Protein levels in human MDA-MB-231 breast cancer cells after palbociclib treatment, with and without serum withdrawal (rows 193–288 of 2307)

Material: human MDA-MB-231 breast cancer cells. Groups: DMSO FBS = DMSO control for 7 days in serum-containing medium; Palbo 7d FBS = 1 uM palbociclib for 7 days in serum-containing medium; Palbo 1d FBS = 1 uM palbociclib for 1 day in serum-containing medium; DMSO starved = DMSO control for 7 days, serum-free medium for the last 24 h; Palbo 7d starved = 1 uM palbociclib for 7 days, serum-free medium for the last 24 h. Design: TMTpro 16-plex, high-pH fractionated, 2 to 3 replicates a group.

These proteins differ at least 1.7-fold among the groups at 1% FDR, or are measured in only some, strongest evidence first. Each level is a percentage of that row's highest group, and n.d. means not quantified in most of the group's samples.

{"gene_name": "UTP20", "accession": "O75691", "description": "Small subunit processome component 20 homolog", "DMSO FBS": 100, "Palbo 7d FBS": 31, "Palbo 1d FBS": 76, "DMSO starved": 74, "Palbo 7d starved": 34}
{"gene_name": "QSER1", "accession": "Q2KHR3", "description": "Glutamine and serine-rich protein 1", "DMSO FBS": 100, "Palbo 7d FBS": 34, "Palbo 1d FBS": 62, "DMSO starved": 75, "Palbo 7d starved": 31}
{"gene_name": "CENPS", "accession": "Q8N2Z9", "description": "Centromere protein S", "DMSO FBS": 100, "Palbo 7d FBS": 30, "Palbo 1d FBS": 62, "DMSO starved": 87, "Palbo 7d starved": 32}
{"gene_name": "TFAP2C", "accession": "Q92754", "description": "Transcription factor AP-2 gamma", "DMSO FBS": 58, "Palbo 7d FBS": 28, "Palbo 1d FBS": 53, "DMSO starved": 100, "Palbo 7d starved": 39}
{"gene_name": "DYSF", "accession": "O75923", "description": "Dysferlin", "DMSO FBS": 32, "Palbo 7d FBS": 100, "Palbo 1d FBS": 33, "DMSO starved": 34, "Palbo 7d starved": 94}
{"gene_name": "THBS1", "accession": "P07996", "description": "Thrombospondin-1", "DMSO FBS": 31, "Palbo 7d FBS": 100, "Palbo 1d FBS": 35, "DMSO starved": 37, "Palbo 7d starved": 63}
{"gene_name": "IFRD2", "accession": "Q12894", "description": "Interferon-related developmental regulator 2", "DMSO FBS": 100, "Palbo 7d FBS": 29, "Palbo 1d FBS": 83, "DMSO starved": 61, "Palbo 7d starved": 33}
{"gene_name": "DDR1", "accession": "Q08345", "description": "Epithelial discoidin domain-containing receptor 1", "DMSO FBS": 28, "Palbo 7d FBS": 100, "Palbo 1d FBS": 25, "DMSO starved": 47, "Palbo 7d starved": 97}
{"gene_name": "APLP2", "accession": "Q06481", "description": "Amyloid beta precursor like protein 2", "DMSO FBS": 38, "Palbo 7d FBS": 100, "Palbo 1d FBS": 26, "DMSO starved": 43, "Palbo 7d starved": 59}
{"gene_name": "FTL", "accession": "P02792", "description": "Ferritin light chain", "DMSO FBS": 25, "Palbo 7d FBS": 62, "Palbo 1d FBS": 41, "DMSO starved": 59, "Palbo 7d starved": 100}
{"gene_name": "ESF1", "accession": "Q9H501", "description": "ESF1 homolog", "DMSO FBS": 100, "Palbo 7d FBS": 30, "Palbo 1d FBS": 88, "DMSO starved": 73, "Palbo 7d starved": 29}
{"gene_name": "SHISA2", "accession": "Q6UWI4", "description": "Protein shisa-2 homolog", "DMSO FBS": 100, "Palbo 7d FBS": 21, "Palbo 1d FBS": 29, "DMSO starved": 53, "Palbo 7d starved": 19}
{"gene_name": "RRP15", "accession": "Q9Y3B9", "description": "RRP15-like protein", "DMSO FBS": 100, "Palbo 7d FBS": 26, "Palbo 1d FBS": 80, "DMSO starved": 68, "Palbo 7d starved": 27}
{"gene_name": "RAD54B", "accession": "Q9Y620", "description": "DNA repair and recombination protein RAD54B", "DMSO FBS": 100, "Palbo 7d FBS": 32, "Palbo 1d FBS": 42, "DMSO starved": 66, "Palbo 7d starved": 29}
{"gene_name": "F2RL1", "accession": "P55085", "description": "Proteinase-activated receptor 2", "DMSO FBS": 32, "Palbo 7d FBS": 100, "Palbo 1d FBS": 27, "DMSO starved": 41, "Palbo 7d starved": 54}
{"gene_name": "TANGO2", "accession": "Q6ICL3", "description": "Transport and Golgi organization protein 2 homolog", "DMSO FBS": 27, "Palbo 7d FBS": 76, "Palbo 1d FBS": 27, "DMSO starved": 31, "Palbo 7d starved": 100}
{"gene_name": "JUP", "accession": "P14923", "description": "Junction plakoglobin", "DMSO FBS": 30, "Palbo 7d FBS": 100, "Palbo 1d FBS": 30, "DMSO starved": 47, "Palbo 7d starved": 97}
{"gene_name": "CMSS1", "accession": "Q9BQ75", "description": "Protein CMSS1", "DMSO FBS": 100, "Palbo 7d FBS": 29, "Palbo 1d FBS": 81, "DMSO starved": 83, "Palbo 7d starved": 33}
{"gene_name": "RFC4", "accession": "P35249", "description": "Replication factor C subunit 4", "DMSO FBS": 100, "Palbo 7d FBS": 32, "Palbo 1d FBS": 61, "DMSO starved": 99, "Palbo 7d starved": 32}
{"gene_name": "HMGCL", "accession": "P35914", "description": "Hydroxymethylglutaryl-CoA lyase, mitochondrial", "DMSO FBS": 28, "Palbo 7d FBS": 87, "Palbo 1d FBS": 34, "DMSO starved": 33, "Palbo 7d starved": 100}
{"gene_name": "UHRF1", "accession": "Q96T88", "description": "E3 ubiquitin-protein ligase UHRF1", "DMSO FBS": 100, "Palbo 7d FBS": 33, "Palbo 1d FBS": 35, "DMSO starved": 90, "Palbo 7d starved": 35}
{"gene_name": "RNF138", "accession": "Q8WVD3", "description": "E3 ubiquitin-protein ligase RNF138", "DMSO FBS": 100, "Palbo 7d FBS": 27, "Palbo 1d FBS": 58, "DMSO starved": 75, "Palbo 7d starved": 28}
{"gene_name": "UTP14A", "accession": "Q9BVJ6", "description": "U3 small nucleolar RNA-associated protein 14 homolog A", "DMSO FBS": 100, "Palbo 7d FBS": 29, "Palbo 1d FBS": 81, "DMSO starved": 74, "Palbo 7d starved": 32}
{"gene_name": "CST3", "accession": "P01034", "description": "Cystatin-C", "DMSO FBS": 31, "Palbo 7d FBS": 92, "Palbo 1d FBS": 36, "DMSO starved": 40, "Palbo 7d starved": 100}
{"gene_name": "LRP10", "accession": "Q7Z4F1", "description": "Low-density lipoprotein receptor-related protein 10", "DMSO FBS": 27, "Palbo 7d FBS": 100, "Palbo 1d FBS": 26, "DMSO starved": 36, "Palbo 7d starved": 67}
{"gene_name": "GINS2", "accession": "Q9Y248", "description": "DNA replication complex GINS protein PSF2", "DMSO FBS": 100, "Palbo 7d FBS": 30, "Palbo 1d FBS": 46, "DMSO starved": 86, "Palbo 7d starved": 30}
{"gene_name": "CENPE", "accession": "Q02224", "description": "Centromere-associated protein E", "DMSO FBS": 100, "Palbo 7d FBS": 38, "Palbo 1d FBS": 34, "DMSO starved": 65, "Palbo 7d starved": 32}
{"gene_name": "APOL2", "accession": "Q9BQE5", "description": "Apolipoprotein L2", "DMSO FBS": 30, "Palbo 7d FBS": 95, "Palbo 1d FBS": 39, "DMSO starved": 38, "Palbo 7d starved": 100}
{"gene_name": "GPATCH4", "accession": "Q5T3I0", "description": "G patch domain-containing protein 4", "DMSO FBS": 100, "Palbo 7d FBS": 29, "Palbo 1d FBS": 96, "DMSO starved": 70, "Palbo 7d starved": 28}
{"gene_name": "POLE2", "accession": "P56282", "description": "DNA polymerase epsilon subunit 2", "DMSO FBS": 100, "Palbo 7d FBS": 32, "Palbo 1d FBS": 45, "DMSO starved": 88, "Palbo 7d starved": 30}
{"gene_name": "GSN", "accession": "P06396", "description": "Gelsolin", "DMSO FBS": 31, "Palbo 7d FBS": 88, "Palbo 1d FBS": 32, "DMSO starved": 40, "Palbo 7d starved": 100}
{"gene_name": "RAD51AP1", "accession": "Q96B01", "description": "RAD51-associated protein 1", "DMSO FBS": 100, "Palbo 7d FBS": 33, "Palbo 1d FBS": 37, "DMSO starved": 85, "Palbo 7d starved": 34}
{"gene_name": "SDC2", "accession": "P34741", "description": "Syndecan-2", "DMSO FBS": 32, "Palbo 7d FBS": 100, "Palbo 1d FBS": 27, "DMSO starved": 31, "Palbo 7d starved": 68}
{"gene_name": "HMGB3", "accession": "O15347", "description": "High mobility group protein B3", "DMSO FBS": 73, "Palbo 7d FBS": 32, "Palbo 1d FBS": 61, "DMSO starved": 100, "Palbo 7d starved": 38}
{"gene_name": "NFYB", "accession": "P25208", "description": "Nuclear transcription factor Y subunit beta", "DMSO FBS": 100, "Palbo 7d FBS": 28, "Palbo 1d FBS": 76, "DMSO starved": 86, "Palbo 7d starved": 29}
{"gene_name": "REEP3", "accession": "Q6NUK4", "description": "Receptor expression-enhancing protein 3", "DMSO FBS": 31, "Palbo 7d FBS": 100, "Palbo 1d FBS": 31, "DMSO starved": 33, "Palbo 7d starved": 80}
{"gene_name": "APP", "accession": "P05067", "description": "Amyloid-beta precursor protein", "DMSO FBS": 32, "Palbo 7d FBS": 100, "Palbo 1d FBS": 29, "DMSO starved": 37, "Palbo 7d starved": 75}
{"gene_name": "SFXN3", "accession": "Q9BWM7", "description": "Sideroflexin-3", "DMSO FBS": 34, "Palbo 7d FBS": 99, "Palbo 1d FBS": 38, "DMSO starved": 36, "Palbo 7d starved": 100}
{"gene_name": "PRIM2", "accession": "P49643", "description": "DNA primase large subunit", "DMSO FBS": 100, "Palbo 7d FBS": 30, "Palbo 1d FBS": 52, "DMSO starved": 79, "Palbo 7d starved": 31}
{"gene_name": "STING1", "accession": "Q86WV6", "description": "Stimulator of interferon genes protein", "DMSO FBS": 27, "Palbo 7d FBS": 99, "Palbo 1d FBS": 29, "DMSO starved": 41, "Palbo 7d starved": 100}
{"gene_name": "PPAN", "accession": "Q9NQ55", "description": "Suppressor of SWI4 1 homolog", "DMSO FBS": 100, "Palbo 7d FBS": 31, "Palbo 1d FBS": 86, "DMSO starved": 77, "Palbo 7d starved": 31}
{"gene_name": "SOX9", "accession": "P48436", "description": "Transcription factor SOX-9", "DMSO FBS": 100, "Palbo 7d FBS": 30, "Palbo 1d FBS": 71, "DMSO starved": 96, "Palbo 7d starved": 39}
{"gene_name": "MAP1LC3B", "accession": "Q9GZQ8", "description": "Microtubule-associated protein 1 light chain 3 beta", "DMSO FBS": 34, "Palbo 7d FBS": 100, "Palbo 1d FBS": 27, "DMSO starved": 27, "Palbo 7d starved": 61}
{"gene_name": "UBTF", "accession": "P17480", "description": "Nucleolar transcription factor 1", "DMSO FBS": 100, "Palbo 7d FBS": 32, "Palbo 1d FBS": 84, "DMSO starved": 99, "Palbo 7d starved": 42}
{"gene_name": "LAPTM5", "accession": "Q13571", "description": "Lysosomal-associated transmembrane protein 5", "DMSO FBS": 33, "Palbo 7d FBS": 100, "Palbo 1d FBS": 26, "DMSO starved": 45, "Palbo 7d starved": 53}
{"gene_name": "TSPAN3", "accession": "O60637", "description": "Tetraspanin-3", "DMSO FBS": 36, "Palbo 7d FBS": 100, "Palbo 1d FBS": 36, "DMSO starved": 29, "Palbo 7d starved": 92}
{"gene_name": "NASP", "accession": "P49321", "description": "Nuclear autoantigenic sperm protein", "DMSO FBS": 100, "Palbo 7d FBS": 27, "Palbo 1d FBS": 74, "DMSO starved": 88, "Palbo 7d starved": 28}
{"gene_name": "SDC1", "accession": "P18827", "description": "Syndecan-1", "DMSO FBS": 47, "Palbo 7d FBS": 100, "Palbo 1d FBS": 32, "DMSO starved": 43, "Palbo 7d starved": 73}
{"gene_name": "EMG1", "accession": "Q92979", "description": "Ribosomal RNA small subunit methyltransferase NEP1", "DMSO FBS": 100, "Palbo 7d FBS": 31, "Palbo 1d FBS": 83, "DMSO starved": 86, "Palbo 7d starved": 33}
{"gene_name": "RNASEH2B", "accession": "Q5TBB1", "description": "Ribonuclease H2 subunit B", "DMSO FBS": 96, "Palbo 7d FBS": 33, "Palbo 1d FBS": 80, "DMSO starved": 100, "Palbo 7d starved": 38}
{"gene_name": "SMC3", "accession": "Q9UQE7", "description": "Structural maintenance of chromosomes protein 3", "DMSO FBS": 100, "Palbo 7d FBS": 31, "Palbo 1d FBS": 68, "DMSO starved": 94, "Palbo 7d starved": 31}
{"gene_name": "KPNA2", "accession": "P52292", "description": "Importin subunit alpha-1", "DMSO FBS": 100, "Palbo 7d FBS": 39, "Palbo 1d FBS": 58, "DMSO starved": 75, "Palbo 7d starved": 32}
{"gene_name": "CXADR", "accession": "P78310", "description": "Coxsackievirus and adenovirus receptor", "DMSO FBS": 40, "Palbo 7d FBS": 100, "Palbo 1d FBS": 30, "DMSO starved": 49, "Palbo 7d starved": 85}
{"gene_name": "GINS4", "accession": "Q9BRT9", "description": "DNA replication complex GINS protein SLD5", "DMSO FBS": 100, "Palbo 7d FBS": 33, "Palbo 1d FBS": 53, "DMSO starved": 93, "Palbo 7d starved": 33}
{"gene_name": "TTYH3", "accession": "Q9C0H2", "description": "Protein tweety homolog 3", "DMSO FBS": 34, "Palbo 7d FBS": 100, "Palbo 1d FBS": 33, "DMSO starved": 39, "Palbo 7d starved": 98}
{"gene_name": "TNFRSF10B", "accession": "O14763", "description": "Tumor necrosis factor receptor superfamily member 10B", "DMSO FBS": 38, "Palbo 7d FBS": 100, "Palbo 1d FBS": 30, "DMSO starved": 36, "Palbo 7d starved": 59}
{"gene_name": "NUF2", "accession": "Q9BZD4", "description": "Kinetochore protein Nuf2", "DMSO FBS": 100, "Palbo 7d FBS": 34, "Palbo 1d FBS": 45, "DMSO starved": 97, "Palbo 7d starved": 34}
{"gene_name": "PNO1", "accession": "Q9NRX1", "description": "RNA-binding protein PNO1", "DMSO FBS": 100, "Palbo 7d FBS": 32, "Palbo 1d FBS": 83, "DMSO starved": 73, "Palbo 7d starved": 32}
{"gene_name": "ZNF830", "accession": "Q96NB3", "description": "Zinc finger protein 830", "DMSO FBS": 100, "Palbo 7d FBS": 34, "Palbo 1d FBS": 88, "DMSO starved": 98, "Palbo 7d starved": 41}
{"gene_name": "PROS1", "accession": "P07225", "description": "Vitamin K-dependent protein S", "DMSO FBS": 31, "Palbo 7d FBS": 100, "Palbo 1d FBS": 34, "DMSO starved": 32, "Palbo 7d starved": 87}
{"gene_name": "TGFB2", "accession": "P61812", "description": "Transforming growth factor beta-2 proprotein", "DMSO FBS": 34, "Palbo 7d FBS": 100, "Palbo 1d FBS": 45, "DMSO starved": 30, "Palbo 7d starved": 84}
{"gene_name": "GRPEL2", "accession": "Q8TAA5", "description": "GrpE protein homolog 2, mitochondrial", "DMSO FBS": 100, "Palbo 7d FBS": 35, "Palbo 1d FBS": 64, "DMSO starved": 72, "Palbo 7d starved": 27}
{"gene_name": "NCAPG", "accession": "Q9BPX3", "description": "Condensin complex subunit 3", "DMSO FBS": 100, "Palbo 7d FBS": 36, "Palbo 1d FBS": 63, "DMSO starved": 92, "Palbo 7d starved": 34}
{"gene_name": "SERPINB1", "accession": "P30740", "description": "Leukocyte elastase inhibitor", "DMSO FBS": 30, "Palbo 7d FBS": 92, "Palbo 1d FBS": 34, "DMSO starved": 37, "Palbo 7d starved": 100}
{"gene_name": "SMTN", "accession": "P53814", "description": "Smoothelin", "DMSO FBS": 100, "Palbo 7d FBS": 46, "Palbo 1d FBS": 44, "DMSO starved": 69, "Palbo 7d starved": 32}
{"gene_name": "MCMBP", "accession": "Q9BTE3", "description": "Mini-chromosome maintenance complex-binding protein", "DMSO FBS": 100, "Palbo 7d FBS": 32, "Palbo 1d FBS": 60, "DMSO starved": 86, "Palbo 7d starved": 32}
{"gene_name": "POLA1", "accession": "P09884", "description": "DNA polymerase alpha catalytic subunit", "DMSO FBS": 100, "Palbo 7d FBS": 34, "Palbo 1d FBS": 55, "DMSO starved": 90, "Palbo 7d starved": 34}
{"gene_name": "SERPINE1", "accession": "P05121", "description": "Plasminogen activator inhibitor 1", "DMSO FBS": 60, "Palbo 7d FBS": 100, "Palbo 1d FBS": 48, "DMSO starved": 25, "Palbo 7d starved": 57}
{"gene_name": "H1-0", "accession": "P07305", "description": "Histone H1.0", "DMSO FBS": 87, "Palbo 7d FBS": 19, "Palbo 1d FBS": 66, "DMSO starved": 100, "Palbo 7d starved": 22}
{"gene_name": "TSR3", "accession": "Q9UJK0", "description": "18S rRNA aminocarboxypropyltransferase", "DMSO FBS": 88, "Palbo 7d FBS": 50, "Palbo 1d FBS": 100, "DMSO starved": 68, "Palbo 7d starved": 30}
{"gene_name": "ASF1B", "accession": "Q9NVP2", "description": "Histone chaperone ASF1B", "DMSO FBS": 75, "Palbo 7d FBS": 31, "Palbo 1d FBS": 33, "DMSO starved": 100, "Palbo 7d starved": 28}
{"gene_name": "BUB1", "accession": "O43683", "description": "Mitotic checkpoint serine/threonine-protein kinase BUB1", "DMSO FBS": 100, "Palbo 7d FBS": 39, "Palbo 1d FBS": 39, "DMSO starved": 77, "Palbo 7d starved": 34}
{"gene_name": "IFITM2", "accession": "Q01629", "description": "Interferon-induced transmembrane protein 2", "DMSO FBS": 36, "Palbo 7d FBS": 100, "Palbo 1d FBS": 43, "DMSO starved": 33, "Palbo 7d starved": 75}
{"gene_name": "TNFSF15", "accession": "O95150", "description": "Tumor necrosis factor ligand superfamily member 15", "DMSO FBS": 30, "Palbo 7d FBS": 100, "Palbo 1d FBS": 31, "DMSO starved": 34, "Palbo 7d starved": 66}
{"gene_name": "NOM1", "accession": "Q5C9Z4", "description": "Nucleolar MIF4G domain-containing protein 1", "DMSO FBS": 100, "Palbo 7d FBS": 34, "Palbo 1d FBS": 84, "DMSO starved": 86, "Palbo 7d starved": 34}
{"gene_name": "TFAP4", "accession": "Q01664", "description": "Transcription factor AP-4", "DMSO FBS": 100, "Palbo 7d FBS": 31, "Palbo 1d FBS": 59, "DMSO starved": 71, "Palbo 7d starved": 33}
{"gene_name": "ARL8A", "accession": "Q96BM9", "description": "ADP-ribosylation factor-like protein 8A", "DMSO FBS": 34, "Palbo 7d FBS": 100, "Palbo 1d FBS": 39, "DMSO starved": 40, "Palbo 7d starved": 99}
{"gene_name": "AK3", "accession": "Q9UIJ7", "description": "GTP:AMP phosphotransferase AK3, mitochondrial", "DMSO FBS": 36, "Palbo 7d FBS": 95, "Palbo 1d FBS": 35, "DMSO starved": 38, "Palbo 7d starved": 100}
{"gene_name": "ETFA", "accession": "P13804", "description": "Electron transfer flavoprotein subunit alpha, mitochondrial", "DMSO FBS": 35, "Palbo 7d FBS": 93, "Palbo 1d FBS": 35, "DMSO starved": 37, "Palbo 7d starved": 100}
{"gene_name": "TDP2", "accession": "O95551", "description": "Tyrosyl-DNA phosphodiesterase 2", "DMSO FBS": 100, "Palbo 7d FBS": 37, "Palbo 1d FBS": 80, "DMSO starved": 87, "Palbo 7d starved": 33}
{"gene_name": "COL5A1", "accession": "P20908", "description": "Collagen alpha-1(V) chain", "DMSO FBS": 32, "Palbo 7d FBS": 100, "Palbo 1d FBS": 42, "DMSO starved": 43, "Palbo 7d starved": 86}
{"gene_name": "ADAMTS1", "accession": "Q9UHI8", "description": "A disintegrin and metalloproteinase with thrombospondin motifs 1", "DMSO FBS": 36, "Palbo 7d FBS": 100, "Palbo 1d FBS": 40, "DMSO starved": 30, "Palbo 7d starved": 52}
{"gene_name": "P2RX4", "accession": "Q99571", "description": "P2X purinoceptor 4", "DMSO FBS": 28, "Palbo 7d FBS": 100, "Palbo 1d FBS": 28, "DMSO starved": 34, "Palbo 7d starved": 88}
{"gene_name": "KIAA1143", "accession": "Q96AT1", "description": "Uncharacterized protein KIAA1143", "DMSO FBS": 95, "Palbo 7d FBS": 34, "Palbo 1d FBS": 79, "DMSO starved": 100, "Palbo 7d starved": 39}
{"gene_name": "GINS3", "accession": "Q9BRX5", "description": "DNA replication complex GINS protein PSF3", "DMSO FBS": 100, "Palbo 7d FBS": 32, "Palbo 1d FBS": 55, "DMSO starved": 96, "Palbo 7d starved": 31}
{"gene_name": "MCEE", "accession": "Q96PE7", "description": "Methylmalonyl-CoA epimerase, mitochondrial", "DMSO FBS": 32, "Palbo 7d FBS": 93, "Palbo 1d FBS": 31, "DMSO starved": 37, "Palbo 7d starved": 100}
{"gene_name": "HLA-G", "accession": "P17693", "description": "HLA class I histocompatibility antigen, alpha chain G", "DMSO FBS": 39, "Palbo 7d FBS": 100, "Palbo 1d FBS": 31, "DMSO starved": 41, "Palbo 7d starved": 100}
{"gene_name": "OBI1", "accession": "Q5W0B1", "description": "ORC ubiquitin ligase 1", "DMSO FBS": 100, "Palbo 7d FBS": 33, "Palbo 1d FBS": 51, "DMSO starved": 69, "Palbo 7d starved": 29}
{"gene_name": "CCDC12", "accession": "Q8WUD4", "description": "Coiled-coil domain-containing protein 12", "DMSO FBS": 100, "Palbo 7d FBS": 34, "Palbo 1d FBS": 80, "DMSO starved": 95, "Palbo 7d starved": 36}
{"gene_name": "MSLN", "accession": "Q13421", "description": "Mesothelin", "DMSO FBS": 29, "Palbo 7d FBS": 100, "Palbo 1d FBS": 39, "DMSO starved": 26, "Palbo 7d starved": 76}
{"gene_name": "ORC6", "accession": "Q9Y5N6", "description": "Origin recognition complex subunit 6", "DMSO FBS": 100, "Palbo 7d FBS": 34, "Palbo 1d FBS": 45, "DMSO starved": 74, "Palbo 7d starved": 33}
{"gene_name": "F2R", "accession": "P25116", "description": "Proteinase-activated receptor 1", "DMSO FBS": 35, "Palbo 7d FBS": 100, "Palbo 1d FBS": 28, "DMSO starved": 38, "Palbo 7d starved": 69}
{"gene_name": "CTDSPL2", "accession": "Q05D32", "description": "CTD small phosphatase-like protein 2", "DMSO FBS": 100, "Palbo 7d FBS": 37, "Palbo 1d FBS": 57, "DMSO starved": 91, "Palbo 7d starved": 34}
{"gene_name": "CKS1B", "accession": "P61024", "description": "Cyclin-dependent kinases regulatory subunit 1", "DMSO FBS": 100, "Palbo 7d FBS": 31, "Palbo 1d FBS": 58, "DMSO starved": 97, "Palbo 7d starved": 36}
{"gene_name": "FRG1", "accession": "Q14331", "description": "Protein FRG1", "DMSO FBS": 100, "Palbo 7d FBS": 34, "Palbo 1d FBS": 80, "DMSO starved": 99, "Palbo 7d starved": 37}
{"gene_name": "SOD2", "accession": "P04179", "description": "Superoxide dismutase [Mn], mitochondrial", "DMSO FBS": 30, "Palbo 7d FBS": 100, "Palbo 1d FBS": 23, "DMSO starved": 30, "Palbo 7d starved": 77}